Protein levels in 3-day-old Arabidopsis thaliana seedlings lacking BPG2, heterozygous for uS10c, or both [1-174 of 348]

Whole 3-day-old seedlings were compared across four genotypes: wild type, the bpg2-2 mutant, plants heterozygous for a deletion of the plastid ribosomal protein gene uS10c (PRPS10), and a double mutant carrying bpg2-2 with the heterozygous uS10c deletion. BPG2 is a YqeH-type GTPase that associates with chloroplast nucleoids and helps assemble the small (30S) subunit of the chloroplast ribosome. uS10c is an essential small-subunit protein, and losing one copy is enough to cause variegated shoots. Defects in chloroplast ribosome assembly are expected to reduce translation of plastid-encoded proteins.

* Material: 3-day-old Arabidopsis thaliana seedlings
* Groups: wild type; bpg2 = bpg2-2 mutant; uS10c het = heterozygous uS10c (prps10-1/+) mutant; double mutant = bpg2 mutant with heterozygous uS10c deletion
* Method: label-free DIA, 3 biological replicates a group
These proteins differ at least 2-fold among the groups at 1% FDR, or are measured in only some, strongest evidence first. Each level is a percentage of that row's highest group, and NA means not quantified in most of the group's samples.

* PSAL – Photosystem I reaction center subunit XI, chloroplastic: wild type = 100, bpg2 = 11, uS10c het = 43, double mutant = 2
* psaB – Photosystem I P700 chlorophyll a apoprotein A2: wild type = 100, bpg2 = 12, uS10c het = 51, double mutant = 4
* psaC – Photosystem I iron-sulfur center: wild type = 100, bpg2 = 14, uS10c het = 48, double mutant = 4
* psbD – Photosystem II D2 protein: wild type = 100, bpg2 = 17, uS10c het = 54, double mutant = 5
* psaA – Photosystem I P700 chlorophyll a apoprotein A1: wild type = 100, bpg2 = 13, uS10c het = 51, double mutant = 3
* rps7-A – Small ribosomal subunit protein uS7cz/uS7cy: wild type = 100, bpg2 = 12, uS10c het = 50, double mutant = <1
* PSAF – Photosystem I reaction center subunit III, chloroplastic: wild type = 100, bpg2 = 13, uS10c het = 49, double mutant = 5
* At1g27752 – Ubiquitin system component Cue protein: wild type = 3, bpg2 = 2, uS10c het = 100, double mutant = 3
* psbA – Photosystem II protein D1: wild type = 100, bpg2 = 17, uS10c het = 55, double mutant = 5
* psbC – Photosystem II CP43 reaction center protein: wild type = 100, bpg2 = 17, uS10c het = 53, double mutant = 6
* RBCS-1B – Ribulose bisphosphate carboxylase small subunit 1B, chloroplastic: wild type = 100, bpg2 = 23, uS10c het = 77, double mutant = 5
* PSAD2/psaD1 – Photosystem I reaction center subunit II-2, chloroplastic: wild type = 100, bpg2 = 17, uS10c het = 51, double mutant = 5
* psbE – Cytochrome b559 subunit alpha: wild type = 100, bpg2 = 14, uS10c het = 37, double mutant = 3
* rbcL – Ribulose bisphosphate carboxylase large chain: wild type = 100, bpg2 = 21, uS10c het = 65, double mutant = 8
* rps2 – Small ribosomal subunit protein uS2c: wild type = 100, bpg2 = 20, uS10c het = 55, double mutant = 4
* psbB – Photosystem II CP47 reaction center protein: wild type = 100, bpg2 = 19, uS10c het = 52, double mutant = 6
* RBCS-3B/RBCS-2B – Ribulose bisphosphate carboxylase small subunit 3B, chloroplastic: wild type = 100, bpg2 = 25, uS10c het = 69, double mutant = 9
* rps4 – Small ribosomal subunit protein uS4c: wild type = 100, bpg2 = 23, uS10c het = 59, double mutant = 11
* RPS13 – Small ribosomal subunit protein uS13c: wild type = 100, bpg2 = 20, uS10c het = 59, double mutant = 5
* PSAE1 – Photosystem I reaction center subunit IV A, chloroplastic: wild type = 100, bpg2 = 5, uS10c het = 39, double mutant = 2
* RBCS-1A – Ribulose bisphosphate carboxylase small subunit 1A, chloroplastic: wild type = 100, bpg2 = 31, uS10c het = 67, double mutant = 10
* rps5 – Small ribosomal subunit protein uS5c: wild type = 100, bpg2 = 24, uS10c het = 53, double mutant = 13
* AT1G34770.1: wild type = 100, bpg2 = 18, uS10c het = 81, double mutant = 4
* petA – Cytochrome f: wild type = 100, bpg2 = 28, uS10c het = 68, double mutant = 10
* atpB – ATP synthase subunit beta, chloroplastic: wild type = 100, bpg2 = 30, uS10c het = 62, double mutant = 13
* GPX1 – Phospholipid hydroperoxide glutathione peroxidase 1, chloroplastic: wild type = 3, bpg2 = 14, uS10c het = 100, double mutant = 10
* atpA – ATP synthase subunit alpha, chloroplastic: wild type = 100, bpg2 = 32, uS10c het = 65, double mutant = 14
* rps15 – Small ribosomal subunit protein uS15c: wild type = 100, bpg2 = 19, uS10c het = 61, double mutant = 8
* PSBO1 – Oxygen-evolving enhancer protein 1-1, chloroplastic: wild type = 100, bpg2 = 34, uS10c het = 64, double mutant = 12
* RPS9 – Small ribosomal subunit protein uS9c: wild type = 100, bpg2 = 25, uS10c het = 58, double mutant = 10
* petB – Cytochrome b6: wild type = 100, bpg2 = 18, uS10c het = 34, double mutant = 5
* CPK21 – Calcium-dependent protein kinase 21: wild type = 3, bpg2 = 25, uS10c het = 50, double mutant = 100
* PSBQ2 – Oxygen-evolving enhancer protein 3-2, chloroplastic: wild type = 100, bpg2 = 22, uS10c het = 53, double mutant = 8
* rps8 – Small ribosomal subunit protein uS8c: wild type = 100, bpg2 = 25, uS10c het = 58, double mutant = 13
* PSBR – Photosystem II 10 kDa polypeptide, chloroplastic: wild type = 100, bpg2 = 29, uS10c het = 71, double mutant = 7
* RPS10 – Small ribosomal subunit protein uS10c: wild type = 100, bpg2 = 43, uS10c het = 49, double mutant = 14
* petC – Cytochrome b6-f complex iron-sulfur subunit, chloroplastic: wild type = 100, bpg2 = 27, uS10c het = 55, double mutant = 11
* rps19 – Small ribosomal subunit protein uS19c: wild type = 100, bpg2 = 27, uS10c het = 57, double mutant = 13
* SCY1 – Preprotein translocase subunit SCY1, chloroplastic: wild type = 100, bpg2 = 69, uS10c het = 78, double mutant = 4
* RFC1 – Replication factor C subunit 1: wild type = 100, bpg2 = 2, uS10c het = 1, double mutant = 6
* rps12-A – Small ribosomal subunit protein uS12cz/uS12cy: wild type = 100, bpg2 = 25, uS10c het = 56, double mutant = 6
* PSBP1 – Oxygen-evolving enhancer protein 2-1, chloroplastic: wild type = 100, bpg2 = 30, uS10c het = 61, double mutant = 14
* rps11 – Small ribosomal subunit protein uS11c: wild type = 100, bpg2 = 23, uS10c het = 58, double mutant = 14
* RPS17 – Small ribosomal subunit protein uS17c: wild type = 100, bpg2 = 25, uS10c het = 65, double mutant = 15
* RPS20 – Small ribosomal subunit protein bS20c: wild type = 100, bpg2 = 30, uS10c het = 58, double mutant = 16
* rps3 – Small ribosomal subunit protein uS3c: wild type = 100, bpg2 = 34, uS10c het = 54, double mutant = 15
* At4g32260 – ATPase b'-subunit: wild type = 100, bpg2 = 36, uS10c het = 63, double mutant = 14
* rpl20 – Large ribosomal subunit protein bL20c: wild type = 100, bpg2 = 53, uS10c het = 57, double mutant = 10
* RPS1 – Small ribosomal subunit protein bS1c: wild type = 100, bpg2 = 28, uS10c het = 50, double mutant = 17
* CAS – Calcium sensing receptor, chloroplastic: wild type = 100, bpg2 = 59, uS10c het = 100, double mutant = 16
* CAO – Chlorophyllide a oxygenase, chloroplastic: wild type = 100, bpg2 = 22, uS10c het = 61, double mutant = 8
* PSBQ1 – Oxygen-evolving enhancer protein 3-1, chloroplastic: wild type = 100, bpg2 = 37, uS10c het = 71, double mutant = 12
* LHCB3 – Chlorophyll a-b binding protein 3, chloroplastic: wild type = 100, bpg2 = 57, uS10c het = 78, double mutant = 18
* LHCB4.2 – Chlorophyll a-b binding protein CP29.2, chloroplastic: wild type = 100, bpg2 = 61, uS10c het = 73, double mutant = 20
* rpoB – DNA-directed RNA polymerase subunit beta: wild type = 100, bpg2 = 54, uS10c het = 41, double mutant = 7
* PORB – Protochlorophyllide reductase B, chloroplastic: wild type = 100, bpg2 = 41, uS10c het = 51, double mutant = 22
* atpE – ATP synthase epsilon chain, chloroplastic: wild type = 100, bpg2 = 36, uS10c het = 57, double mutant = 8
* ATPD – ATP synthase subunit delta, chloroplastic: wild type = 100, bpg2 = 42, uS10c het = 54, double mutant = 14
* ATPC1 – ATP synthase gamma chain 1, chloroplastic: wild type = 100, bpg2 = 40, uS10c het = 73, double mutant = 22
* psbH – Photosystem II reaction center protein H: wild type = 100, bpg2 = 6, uS10c het = 42, double mutant = NA
* ndhH – NAD(P)H-quinone oxidoreductase subunit H, chloroplastic: wild type = 100, bpg2 = 7, uS10c het = 59, double mutant = NA
* rpl2-A – Large ribosomal subunit protein uL2cz/uL2cy: wild type = 100, bpg2 = 56, uS10c het = 63, double mutant = 21
* LHCB4.1 – Chlorophyll a-b binding protein CP29.1, chloroplastic: wild type = 100, bpg2 = 66, uS10c het = 87, double mutant = 27
* At4g24330 – At4g24330: wild type = 12, bpg2 = 18, uS10c het = 100, double mutant = 99
* LHCB2.2/LHCB2.1/LHCB2.4 – Chlorophyll a-b binding protein 2.2, chloroplastic: wild type = 100, bpg2 = 50, uS10c het = 53, double mutant = 17
* atpF – ATP synthase subunit b, chloroplastic: wild type = 100, bpg2 = 42, uS10c het = 62, double mutant = 11
* AT3G12670.1: wild type = 100, bpg2 = 23, uS10c het = 7, double mutant = 18
* G6PD1 – Glucose-6-phosphate 1-dehydrogenase 1, chloroplastic: wild type = 58, bpg2 = 91, uS10c het = 100, double mutant = 13
* At4g16260 – Probable glucan endo-1,3-beta-glucosidase At4g16260: wild type = 7, bpg2 = 60, uS10c het = 100, double mutant = 92
* GLN2 – Glutamine synthetase, chloroplastic/mitochondrial: wild type = 90, bpg2 = 60, uS10c het = 100, double mutant = 27
* LHCA3 – Photosystem I chlorophyll a/b-binding protein 3-1, chloroplastic: wild type = 100, bpg2 = 46, uS10c het = 47, double mutant = 16
* At4g02530 – Thylakoid lumenal 16.5 kDa protein, chloroplastic: wild type = 100, bpg2 = 60, uS10c het = 83, double mutant = 10
* At1g32060 – Phosphoribulokinase, chloroplastic: wild type = 100, bpg2 = 72, uS10c het = 92, double mutant = 29
* BCA1 – Beta carbonic anhydrase 1, chloroplastic: wild type = 82, bpg2 = 64, uS10c het = 100, double mutant = 24
* AT5G17170.1: wild type = 96, bpg2 = 63, uS10c het = 100, double mutant = 24
* ycf4 – Photosystem I assembly protein Ycf4: wild type = 100, bpg2 = 40, uS10c het = 59, double mutant = 17
* LOX2 – Lipoxygenase 2, chloroplastic: wild type = 59, bpg2 = 7, uS10c het = 100, double mutant = NA
* GMII – Alpha-mannosidase 2: wild type = NA, bpg2 = 92, uS10c het = 7, double mutant = 100
* SOQ1 – Protein SUPPRESSOR OF QUENCHING 1, chloroplastic: wild type = 75, bpg2 = 71, uS10c het = 100, double mutant = 15
* PRORP1 – Proteinaceous RNase P 1, chloroplastic/mitochondrial: wild type = 16, bpg2 = 100, uS10c het = 46, double mutant = 25
* VIPP1 – Membrane-associated protein VIPP1, chloroplastic: wild type = 33, bpg2 = 87, uS10c het = 100, double mutant = 13
* CHLH – Magnesium-chelatase subunit ChlH, chloroplastic: wild type = 31, bpg2 = 53, uS10c het = 100, double mutant = 26
* ABC1K8 – Protein ACTIVITY OF BC1 COMPLEX KINASE 8, chloroplastic: wild type = 53, bpg2 = 39, uS10c het = 100, double mutant = 11
* ndhS – NAD(P)H-quinone oxidoreductase subunit S, chloroplastic: wild type = 100, bpg2 = 34, uS10c het = 79, double mutant = 15
* PNSB1 – Photosynthetic NDH subunit of subcomplex B 1, chloroplastic: wild type = 65, bpg2 = 32, uS10c het = 100, double mutant = 18
* AT1G29910.1: wild type = 100, bpg2 = 59, uS10c het = 54, double mutant = 20
* RPS16-1 – Small ribosomal subunit protein bS16cy: wild type = 100, bpg2 = 27, uS10c het = 55, double mutant = 17
* At1g33811 – GDSL esterase/lipase At1g33811: wild type = NA, bpg2 = 14, uS10c het = 100, double mutant = 12
* At2g26340 – Expressed protein: wild type = 100, bpg2 = 58, uS10c het = 81, double mutant = 17
* At5g47190 – Large ribosomal subunit protein bL19cy: wild type = 100, bpg2 = 57, uS10c het = 67, double mutant = 25
* At5g14910 – AT5g14910/F2G14_30: wild type = 100, bpg2 = 55, uS10c het = 49, double mutant = 14
* At1g27030 – 2-oxoadipate dioxygenase/decarboxylase: wild type = 12, bpg2 = 13, uS10c het = 18, double mutant = 100
* DIT1 – Dicarboxylate transporter 1, chloroplastic: wild type = 100, bpg2 = 47, uS10c het = 78, double mutant = 30
* RCA – Ribulose bisphosphate carboxylase/oxygenase activase, chloroplastic: wild type = 92, bpg2 = 77, uS10c het = 100, double mutant = 32
* At1g70820 – phosphoglucomutase (alpha-D-glucose-1,6-bisphosphate-dependent): wild type = 100, bpg2 = 25, uS10c het = 14, double mutant = NA
* BOU – Mitochondrial carnitine/acylcarnitine carrier-like protein: wild type = 40, bpg2 = 29, uS10c het = 100, double mutant = 19
* RPT2 – Root phototropism protein 2: wild type = 28, bpg2 = 25, uS10c het = 100, double mutant = 19
* rpl16 – Large ribosomal subunit protein uL16c: wild type = 100, bpg2 = 71, uS10c het = 61, double mutant = 23
* RPL17 – Large ribosomal subunit protein bL17c: wild type = 100, bpg2 = 76, uS10c het = 65, double mutant = 21
* rpl14 – Large ribosomal subunit protein uL14c: wild type = 100, bpg2 = 58, uS10c het = 59, double mutant = 28
* EMB86 – Alanine--tRNA ligase, chloroplastic/mitochondrial: wild type = 63, bpg2 = 68, uS10c het = 100, double mutant = 10
* PSB28 – Photosystem II reaction center PSB28 protein, chloroplastic: wild type = 64, bpg2 = 20, uS10c het = 100, double mutant = 11
* GSTF6 – Glutathione S-transferase F6: wild type = 28, bpg2 = 40, uS10c het = 51, double mutant = 100
* GUN4 – Tetrapyrrole-binding protein, chloroplastic: wild type = 37, bpg2 = 46, uS10c het = 100, double mutant = 15
* S-ACP-DES6 – Stearoyl-[acyl-carrier-protein] 9-desaturase 6, chloroplastic: wild type = 8, bpg2 = 86, uS10c het = 16, double mutant = 100
* CSP41B – Chloroplast stem-loop binding protein of 41 kDa b, chloroplastic: wild type = 83, bpg2 = 71, uS10c het = 100, double mutant = 30
* EXL2 – Protein EXORDIUM-like 2: wild type = 9, bpg2 = 44, uS10c het = 95, double mutant = 100
* ESM1 – GDSL esterase/lipase ESM1: wild type = 100, bpg2 = 26, uS10c het = 83, double mutant = 18
* rpl22 – Large ribosomal subunit protein uL22c: wild type = 100, bpg2 = 51, uS10c het = 63, double mutant = 17
* AGT1 – Serine--glyoxylate aminotransferase: wild type = 98, bpg2 = 73, uS10c het = 100, double mutant = 31
* HCF244 – Protein HIGH CHLOROPHYLL FLUORESCENCE PHENOTYPE 244, chloroplastic: wild type = 85, bpg2 = 72, uS10c het = 100, double mutant = 32
* PAP85 – Vicilin-like seed storage protein At3g22640: wild type = 89, bpg2 = 81, uS10c het = 27, double mutant = 100
* CRA1 – 12S seed storage protein CRA1: wild type = 100, bpg2 = 66, uS10c het = 22, double mutant = 98
* At2g15900 – Sorting nexin-13: wild type = 100, bpg2 = 70, uS10c het = 18, double mutant = 76
* ndhI – NAD(P)H-quinone oxidoreductase subunit I, chloroplastic: wild type = 100, bpg2 = 17, uS10c het = 56, double mutant = NA
* At4g27700 – Rhodanese-like domain-containing protein 14, chloroplastic: wild type = 100, bpg2 = 44, uS10c het = 66, double mutant = 18
* PAP8 – Probable plastid-lipid-associated protein 8, chloroplastic: wild type = 100, bpg2 = 60, uS10c het = 80, double mutant = 29
* NRPB5A – DNA-directed RNA polymerases II and IV subunit 5A: wild type = NA, bpg2 = 19, uS10c het = 100, double mutant = 16
* LHCA4 – Chlorophyll a-b binding protein 4, chloroplastic: wild type = 100, bpg2 = 76, uS10c het = 35, double mutant = 13
* GAPA1 – Glyceraldehyde-3-phosphate dehydrogenase GAPA1, chloroplastic: wild type = 100, bpg2 = 78, uS10c het = 92, double mutant = 39
* At5g48220 – indole-3-glycerol-phosphate synthase: wild type = 100, bpg2 = 46, uS10c het = 56, double mutant = 18
* PSRP2 – Small ribosomal subunit protein cS22: wild type = 100, bpg2 = 43, uS10c het = 68, double mutant = 26
* RPL15 – Large ribosomal subunit protein uL15c: wild type = 100, bpg2 = 66, uS10c het = 61, double mutant = 33
* RPL10 – Large ribosomal subunit protein uL10c: wild type = 100, bpg2 = 74, uS10c het = 63, double mutant = 35
* RH52 – DEAD-box ATP-dependent RNA helicase 52: wild type = 94, bpg2 = 96, uS10c het = 21, double mutant = 100
* NIA2 – Nitrate reductase [NADH] 2: wild type = 94, bpg2 = 48, uS10c het = 100, double mutant = 25
* RPL9 – Large ribosomal subunit protein bL9c: wild type = 100, bpg2 = 70, uS10c het = 61, double mutant = 32
* LFNR2 – Ferredoxin--NADP reductase, leaf isozyme 2, chloroplastic: wild type = 100, bpg2 = 74, uS10c het = 72, double mutant = 30
* CYP38 – Peptidyl-prolyl cis-trans isomerase CYP38, chloroplastic: wild type = 100, bpg2 = 58, uS10c het = 97, double mutant = 22
* ZEP – Zeaxanthin epoxidase, chloroplastic: wild type = 59, bpg2 = 43, uS10c het = 100, double mutant = 22
* rps18 – Small ribosomal subunit protein bS18c: wild type = 80, bpg2 = 32, uS10c het = 100, double mutant = 12
* accD – Acetyl-coenzyme A carboxylase carboxyl transferase subunit beta, chloroplastic: wild type = 100, bpg2 = 41, uS10c het = 62, double mutant = 31
* CRC – 12S seed storage protein CRC: wild type = 100, bpg2 = 63, uS10c het = 23, double mutant = 85
* HPR – Glycerate dehydrogenase HPR, peroxisomal: wild type = 85, bpg2 = 65, uS10c het = 100, double mutant = 29
* AT2G34430.1: wild type = 100, bpg2 = 85, uS10c het = 69, double mutant = 20
* ALB3 – Inner membrane protein ALBINO3, chloroplastic: wild type = 100, bpg2 = 30, uS10c het = 64, double mutant = 13
* MFT – Protein MOTHER of FT and TFL1: wild type = 100, bpg2 = 22, uS10c het = 14, double mutant = 13
* EMB2001 – GTP-binding protein At2g22870: wild type = 48, bpg2 = 100, uS10c het = NA, double mutant = 12
* STR4 – Rhodanese-like domain-containing protein 4, chloroplastic: wild type = 100, bpg2 = 76, uS10c het = 81, double mutant = 35
* GAPB – Glyceraldehyde-3-phosphate dehydrogenase GAPB, chloroplastic: wild type = 100, bpg2 = 80, uS10c het = 94, double mutant = 38
* AT1G15820.1: wild type = 100, bpg2 = 63, uS10c het = 51, double mutant = 22
* RPL6 – Large ribosomal subunit protein uL6c: wild type = 100, bpg2 = 83, uS10c het = 71, double mutant = 37
* LHCA2 – Photosystem I chlorophyll a/b-binding protein 2, chloroplastic: wild type = 100, bpg2 = 74, uS10c het = 36, double mutant = 19
* AT3G48720.1: wild type = 12, bpg2 = 38, uS10c het = 100, double mutant = 59
* TGG2 – Myrosinase 2: wild type = 36, bpg2 = 50, uS10c het = 87, double mutant = 100
* MCCA – Methylcrotonoyl-CoA carboxylase subunit alpha, mitochondrial: wild type = 100, bpg2 = 20, uS10c het = 63, double mutant = NA
* HHL1 – Protein HHL1, chloroplastic: wild type = 100, bpg2 = 65, uS10c het = 77, double mutant = 27
* CYP28 – Peptidyl-prolyl cis-trans isomerase CYP28, chloroplastic: wild type = 100, bpg2 = 62, uS10c het = 75, double mutant = 20
* At2g30170 – Probable protein phosphatase 2C 26: wild type = 100, bpg2 = 20, uS10c het = 67, double mutant = 14
* RPL3A – Large ribosomal subunit protein uL3c: wild type = 100, bpg2 = 76, uS10c het = 65, double mutant = 38
* GGAT1 – Glutamate--glyoxylate aminotransferase 1: wild type = 88, bpg2 = 79, uS10c het = 100, double mutant = 42
* AT5G50600.1: wild type = 100, bpg2 = 88, uS10c het = 26, double mutant = 74
* At2g18540 – Vicilin-like seed storage protein At2g18540: wild type = 86, bpg2 = 75, uS10c het = 17, double mutant = 100
* APA2 – Aspartic proteinase A2: wild type = 83, bpg2 = 78, uS10c het = 29, double mutant = 100
* GLDP1 – Glycine dehydrogenase (decarboxylating) 1, mitochondrial: wild type = 91, bpg2 = 77, uS10c het = 100, double mutant = 37
* At4g36700 – Vicilin-like seed storage protein At4g36700: wild type = 100, bpg2 = 71, uS10c het = 31, double mutant = 85
* PTAC16 – Protein PLASTID TRANSCRIPTIONALLY ACTIVE 16, chloroplastic: wild type = 100, bpg2 = 63, uS10c het = 96, double mutant = 18
* At4g02360 – T14P8.17: wild type = 35, bpg2 = 87, uS10c het = 13, double mutant = 100
* TL17 – Thylakoid lumenal 17.4 kDa protein, chloroplastic: wild type = 81, bpg2 = 80, uS10c het = 100, double mutant = 21
* At5g39080 – Uncharacterized protein: wild type = 20, bpg2 = 64, uS10c het = 68, double mutant = 100
* RH7 – DEAD-box ATP-dependent RNA helicase 7: wild type = 100, bpg2 = 49, uS10c het = 28, double mutant = 56
* REC1 – Protein REDUCED CHLOROPLAST COVERAGE 1: wild type = 100, bpg2 = 81, uS10c het = 75, double mutant = 36
* ABC1K1 – Protein ACTIVITY OF BC1 COMPLEX KINASE 1, chloroplastic: wild type = 43, bpg2 = 35, uS10c het = 100, double mutant = 22
* At2g39670 – Radical SAM superfamily protein: wild type = 40, bpg2 = 100, uS10c het = 45, double mutant = 74
* RPL5 – Large ribosomal subunit protein uL5c: wild type = 100, bpg2 = 72, uS10c het = 70, double mutant = 38
* rpl23-A – Large ribosomal subunit protein uL23cz/uL23cy: wild type = 100, bpg2 = 78, uS10c het = 74, double mutant = 28
* DEGP1 – Protease Do-like 1, chloroplastic: wild type = 49, bpg2 = 100, uS10c het = 59, double mutant = 13
* LHCA1 – Chlorophyll a-b binding protein 6, chloroplastic: wild type = 95, bpg2 = 100, uS10c het = 65, double mutant = 24
* GLYK – D-glycerate 3-kinase, chloroplastic: wild type = 92, bpg2 = 49, uS10c het = 100, double mutant = 27
* LHCB5 – Chlorophyll a-b binding protein CP26, chloroplastic: wild type = 100, bpg2 = 67, uS10c het = 49, double mutant = 22
* LFNR1 – Ferredoxin--NADP reductase, leaf isozyme 1, chloroplastic: wild type = 100, bpg2 = 69, uS10c het = 82, double mutant = 38
* GAPA2 – Glyceraldehyde-3-phosphate dehydrogenase GAPA2, chloroplastic: wild type = 98, bpg2 = 80, uS10c het = 100, double mutant = 38
* At3g55800 – Sedoheptulose-1,7-bisphosphatase, chloroplastic: wild type = 100, bpg2 = 80, uS10c het = 94, double mutant = 40
* AT2S1 – 2S seed storage protein 1: wild type = 87, bpg2 = 91, uS10c het = 23, double mutant = 100

Plastid-encoded photosynthetic proteins, including the photosystem I and II core subunits, cytochrome f, the chloroplast ATP synthase and the Rubisco large chain, peak in wild type and are lowest in the double mutant. The heterozygote sits in between, and bpg2-2 is nearly as depleted as the double mutant. Chloroplast small-subunit ribosomal proteins such as uS2c, uS4c, uS5c and uS7c follow the same pattern, whereas seed proteins such as 2S seed storage protein 4 and the oil-body protein peroxygenase 1 are lowest in the heterozygote, which may partly reflect differences in seedling development rather than plastid function alone.